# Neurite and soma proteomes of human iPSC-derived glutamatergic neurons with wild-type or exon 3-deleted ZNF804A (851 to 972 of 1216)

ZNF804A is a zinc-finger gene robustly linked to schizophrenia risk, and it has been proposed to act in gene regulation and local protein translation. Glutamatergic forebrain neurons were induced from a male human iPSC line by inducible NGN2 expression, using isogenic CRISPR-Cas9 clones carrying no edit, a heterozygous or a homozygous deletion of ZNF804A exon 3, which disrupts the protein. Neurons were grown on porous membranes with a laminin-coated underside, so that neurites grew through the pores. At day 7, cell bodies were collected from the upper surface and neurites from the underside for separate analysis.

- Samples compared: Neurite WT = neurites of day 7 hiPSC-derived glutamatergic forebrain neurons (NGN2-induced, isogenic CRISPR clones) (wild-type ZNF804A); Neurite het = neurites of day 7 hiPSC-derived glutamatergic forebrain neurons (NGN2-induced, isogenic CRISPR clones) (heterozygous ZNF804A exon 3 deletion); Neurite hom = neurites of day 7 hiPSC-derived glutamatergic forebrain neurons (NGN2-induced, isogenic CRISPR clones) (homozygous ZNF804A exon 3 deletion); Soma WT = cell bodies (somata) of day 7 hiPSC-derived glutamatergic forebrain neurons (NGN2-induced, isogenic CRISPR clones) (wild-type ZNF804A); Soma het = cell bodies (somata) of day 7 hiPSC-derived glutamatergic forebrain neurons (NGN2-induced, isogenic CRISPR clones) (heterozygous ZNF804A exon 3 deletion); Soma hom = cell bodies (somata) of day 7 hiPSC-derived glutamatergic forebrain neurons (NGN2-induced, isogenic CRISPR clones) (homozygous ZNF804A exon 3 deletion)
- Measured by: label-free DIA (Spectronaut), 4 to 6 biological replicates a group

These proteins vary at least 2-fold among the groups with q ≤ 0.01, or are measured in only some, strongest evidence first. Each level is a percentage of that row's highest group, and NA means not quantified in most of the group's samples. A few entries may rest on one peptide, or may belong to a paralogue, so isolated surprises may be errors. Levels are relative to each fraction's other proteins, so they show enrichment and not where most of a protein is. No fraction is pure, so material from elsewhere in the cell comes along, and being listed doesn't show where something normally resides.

Gene	Accession	Protein	Neurite WT	Neurite het	Neurite hom	Soma WT	Soma het	Soma hom
XPNPEP1	Q9NQW7	Xaa-Pro aminopeptidase 1	78	100	88	54	50	53
TMEM106B	Q9NUM4	Transmembrane protein 106B	35	40	48	74	64	100
CORO1A	P31146	Coronin-1A	77	100	85	52	54	47
HRC	P23327	Sarcoplasmic reticulum histidine-rich calcium-binding protein	29	51	44	79	58	100
CS	H0YIC4	Citrate synthase	41	39	44	100	77	100
ACSS2	Q9NR19	Acetyl-coenzyme A synthetase, cytoplasmic	100	77	74	34	42	36
NUCB1	Q02818	Nucleobindin-1	48	48	47	100	88	100
EXOSC9	Q06265	Exosome complex component RRP45	37	54	49	79	100	81
CLASP2	E7ERI8	CLIP-associating protein 2	100	96	94	50	57	48
TIMM44	O43615	Mitochondrial import inner membrane translocase subunit TIM44	57	50	60	92	81	100
LAMA5	O15230	Laminin subunit alpha-5	100	100	99	47	47	37
GCLC	P48506	Glutamate--cysteine ligase catalytic subunit	100	85	94	51	45	41
LARP7	Q4G0J3	La-related protein 7	49	49	51	94	100	96
NAGLU	P54802	Alpha-N-acetylglucosaminidase	41	63	51	88	100	79
DAG1	Q14118	Dystroglycan 1	100	87	99	NA	30	44
MTMR7	Q9Y216	Phosphatidylinositol-3-phosphate phosphatase MTMR7	81	100	81	48	58	37
MAGOH/MAGOHB	P61326	Protein mago nashi homolog	35	37	37	100	73	87
PLPP6	Q8IY26	Polyisoprenoid diphosphate/phosphate phosphohydrolase PLPP6	77	95	100	29	84	NA
KIF3A	Q9Y496	Kinesin-like protein KIF3A	100	87	94	30	45	35
CAP2	P40123	Adenylyl cyclase-associated protein 2	100	50	91	37	42	47
MAP2K1	Q02750	Dual specificity mitogen-activated protein kinase kinase 1	100	91	99	60	56	46
CHORDC1	Q9UHD1	Cysteine and histidine-rich domain-containing protein 1	100	93	96	62	44	58
ARPIN	Q7Z6K5	Arpin	74	100	96	32	34	40
HECW2	Q9P2P5	E3 ubiquitin-protein ligase HECW2	91	100	89	57	49	45
PTEN	P60484	Phosphatidylinositol 3,4,5-trisphosphate 3-phosphatase and dual-specificity protein phosphatase PTEN	93	100	87	NA	57	31
TPM4	P67936	Tropomyosin alpha-4 chain	94	100	87	43	44	48
GSTP1	P09211	Glutathione S-transferase P	95	97	100	50	53	48
TAGLN3	Q9UI15	Transgelin-3	97	100	89	58	50	62
MRPL18	Q9H0U6	Large ribosomal subunit protein uL18m	52	38	48	89	57	100
ZFR	Q96KR1	Zinc finger RNA-binding protein	41	38	37	100	95	81
LIN28A	Q9H9Z2	Protein lin-28 homolog A	54	39	49	100	65	94
ATF7IP	Q6VMQ6	Activating transcription factor 7-interacting protein 1	46	56	43	89	100	84
SH3GL1	Q99961	Endophilin-A2	100	100	93	53	49	56
ATAD1	Q8NBU5	Outer mitochondrial transmembrane helix translocase	44	43	48	100	73	86
ARHGAP1	Q07960	Rho GTPase-activating protein 1	76	100	82	44	48	49
MGAT2	Q10469	Alpha-1,6-mannosyl-glycoprotein 2-beta-N-acetylglucosaminyltransferase	45	48	47	100	87	82
MAP2K6	P52564	Dual specificity mitogen-activated protein kinase kinase 6	100	76	78	54	43	57
SMARCAD1	Q9H4L7	SWI/SNF-related matrix-associated actin-dependent regulator of chromatin subfamily A containing DEAD/H box 1	39	49	35	92	100	67
DNM3	Q9UQ16	Dynamin-3	94	98	100	33	36	70
RPRD1B	Q9NQG5	Regulation of nuclear pre-mRNA domain-containing protein 1B	48	52	52	100	84	82
NUP214	P35658	Nuclear pore complex protein Nup214	52	46	45	100	100	85
COX5A	P20674	Cytochrome c oxidase subunit 5A, mitochondrial	43	30	30	79	49	100
PITPNB	P48739	Phosphatidylinositol transfer protein beta isoform	91	100	94	59	58	42
NELFB	Q8WX92	Negative elongation factor B	38	54	49	97	100	85
UTP15	Q8TED0	U3 small nucleolar RNA-associated protein 15 homolog	30	40	35	100	84	91
TUBB	P07437	Tubulin beta chain	93	100	83	50	56	59
LSM3	P62310	U6 snRNA-associated Sm-like protein LSm3	44	46	37	88	67	100
NFYC	Q13952	Nuclear transcription factor Y subunit gamma	46	43	41	85	82	100
PCDH11X/PCDH11Y	Q9BZA7	Protocadherin-11 X-linked	42	40	44	100	54	95
PUM1	Q5T1Z4	Pumilio homolog 1	62	46	54	98	100	87
PPP3CA	Q08209	Protein phosphatase 3 catalytic subunit alpha	100	90	87	48	46	53
FLNC	Q14315	Filamin-C	91	100	91	59	58	48
SUDS3	Q9H7L9	Sin3 histone deacetylase corepressor complex component SDS3	30	68	35	100	75	97
LNPK	Q9C0E8	Endoplasmic reticulum junction formation protein lunapark	90	93	100	50	48	71
NME1	P15531	Nucleoside diphosphate kinase A	82	100	83	85	36	69
POLR2E	P19388	DNA-directed RNA polymerases I, II, and III subunit RPABC1	50	54	49	92	85	100
STX1A	Q16623	Syntaxin-1A	100	98	98	40	69	59
SRGAP1	Q7Z6B7	SLIT-ROBO Rho GTPase-activating protein 1	89	100	91	59	55	44
DOCK7	Q96N67	Dedicator of cytokinesis protein 7	94	100	89	48	62	55
TMED8	Q6PL24	Protein TMED8	65	100	79	NA	31	30
RNF20	Q5VTR2	E3 ubiquitin-protein ligase BRE1A	43	47	45	76	100	84
ZYX	Q15942	Zyxin	96	100	87	44	61	52
PSAP	P07602	Prosaposin	37	31	37	100	58	97
CPVL	Q9H3G5	Probable serine carboxypeptidase CPVL	52	45	51	97	100	71
BCKDHA	P12694	2-oxoisovalerate dehydrogenase subunit alpha, mitochondrial	48	38	49	84	88	100
WDR33	Q9C0J8	pre-mRNA 3' end processing protein WDR33	30	30	29	100	80	65
NSUN5	Q96P11	28S rRNA (cytosine-C(5))-methyltransferase	42	50	30	96	100	79
CHD4	Q14839	Chromodomain-helicase-DNA-binding protein 4	46	43	43	100	89	99
MTMR1	Q13613	Phosphatidylinositol-3-phosphate phosphatase MTMR1	90	100	92	53	50	37
AKR1C1	Q04828	Aldo-keto reductase family 1 member C1	100	91	86	41	40	46
GSPT2	Q8IYD1	Eukaryotic peptide chain release factor GTP-binding subunit ERF3B	100	85	90	55	40	57
PIK3R1	P27986	Phosphatidylinositol 3-kinase regulatory subunit alpha	100	77	96	43	51	56
MYO6	A0A0A0MRM8	Unconventional myosin-VI	96	100	90	44	54	51
FARS2	O95363	Phenylalanine--tRNA ligase, mitochondrial	34	51	49	92	70	100
CSTF1	Q05048	Cleavage stimulation factor subunit 1	48	54	56	100	97	86
IQSEC1	Q6DN90	IQ motif and SEC7 domain-containing protein 1	100	93	87	48	51	51
CCZ1B/CCZ1	P86790	Vacuolar fusion protein CCZ1 homolog B	93	98	100	37	70	65
RHEB	Q15382	GTP-binding protein Rheb	90	78	100	75	33	76
PIP5K1C	O60331	Phosphatidylinositol 4-phosphate 5-kinase type-1 gamma	100	57	78	41	29	46
MRPL43	Q8N983	Large ribosomal subunit protein mL43	51	48	50	92	69	100
XKR7	Q5GH72	XK-related protein 7	80	100	78	43	45	41
ARMT1	Q9H993	Damage-control phosphatase ARMT1	91	88	100	40	60	45
WDR13	Q9H1Z4	WD repeat-containing protein 13	80	100	94	52	68	40
GATAD2B	Q8WXI9	Transcriptional repressor p66-beta	42	46	41	100	70	81
GYS1	P13807	Glycogen [starch] synthase, muscle	69	100	99	45	59	49
CADM3	Q8N126	Cell adhesion molecule 3	61	100	84	48	64	37
NSMCE4A	Q9NXX6	Non-structural maintenance of chromosomes element 4 homolog A	45	45	48	98	100	88
SMPD4	Q9NXE4	Sphingomyelin phosphodiesterase 4	31	47	41	100	99	93
GNL1	P36915	Guanine nucleotide-binding protein-like 1	98	100	96	49	55	54
NEUROG2	Q9H2A3	Neurogenin-2	31	50	45	91	100	85
PAK4	O96013	Serine/threonine-protein kinase PAK 4	98	100	95	32	71	87
NOL11	Q9H8H0	Nucleolar protein 11	37	51	50	94	87	100
GAPVD1	Q14C86	GTPase-activating protein and VPS9 domain-containing protein 1	100	92	88	50	65	52
HNRNPH2	P55795	Heterogeneous nuclear ribonucleoprotein H2	48	31	50	82	77	100
WARS1	P23381	Tryptophan--tRNA ligase, cytoplasmic	100	74	87	38	48	48
TBC1D13	Q9NVG8	TBC1 domain family member 13	100	96	97	71	56	39
ADAP1	O75689	Arf-GAP with dual PH domain-containing protein 1	82	82	100	37	71	62
XPO5	Q9HAV4	Exportin-5	69	46	63	79	93	100
NPC1	O15118	NPC intracellular cholesterol transporter 1	37	47	36	100	98	59
SNU13	A0A3B3IUA2	Ribonucloprotein	44	45	46	100	66	94
RBM42	Q9BTD8	RNA-binding protein 42	30	45	51	NA	61	100
SYT11	Q9BT88	Synaptotagmin-11	100	83	89	46	43	55
SAFB2	Q14151	Scaffold attachment factor B2	39	37	40	94	100	81
WDFY3	Q8IZQ1	WD repeat and FYVE domain-containing protein 3	84	100	80	52	50	42
EXOSC6	Q5RKV6	Exosome complex component MTR3	46	42	43	89	100	83
SLK	Q9H2G2	STE20-like serine/threonine-protein kinase	92	100	96	43	62	52
GTF3C1	Q12789	General transcription factor 3C polypeptide 1	33	39	47	87	88	100
HSPA4L	O95757	Heat shock 70 kDa protein 4L	92	100	98	50	73	53
ATG5	Q9H1Y0	Autophagy protein 5	91	100	99	41	41	36
CRIP2	P52943	Cysteine-rich protein 2	78	100	93	33	50	50
GMDS	O60547	GDP-mannose 4,6 dehydratase	82	100	89	43	38	68
BCAR1	P56945	Breast cancer anti-estrogen resistance protein 1	98	100	94	48	52	39
SCRN3	Q0VDG4	Secernin-3	89	74	100	47	69	32
GNAI1	P63096	Guanine nucleotide-binding protein G(i) subunit alpha-1	85	100	91	37	57	32
TSFM	P43897	Elongation factor Ts, mitochondrial	50	59	49	93	100	90
PANK4	Q9NVE7	4'-phosphopantetheine phosphatase	86	100	94	42	47	51
BOD1L1	Q8NFC6	Biorientation of chromosomes in cell division protein 1-like 1	42	41	34	66	100	71
WIPF2	Q8TF74	WAS/WASL-interacting protein family member 2	93	100	97	52	48	48
RAB5B	P61020	Ras-related protein Rab-5B	100	85	99	44	45	64
MTA2	O94776	Metastasis-associated protein MTA2	34	35	37	89	65	100
PRDX6	P30041	Peroxiredoxin-6	94	93	100	54	50	65
KBTBD11	O94819	Kelch repeat and BTB domain-containing protein 11	76	100	76	49	46	47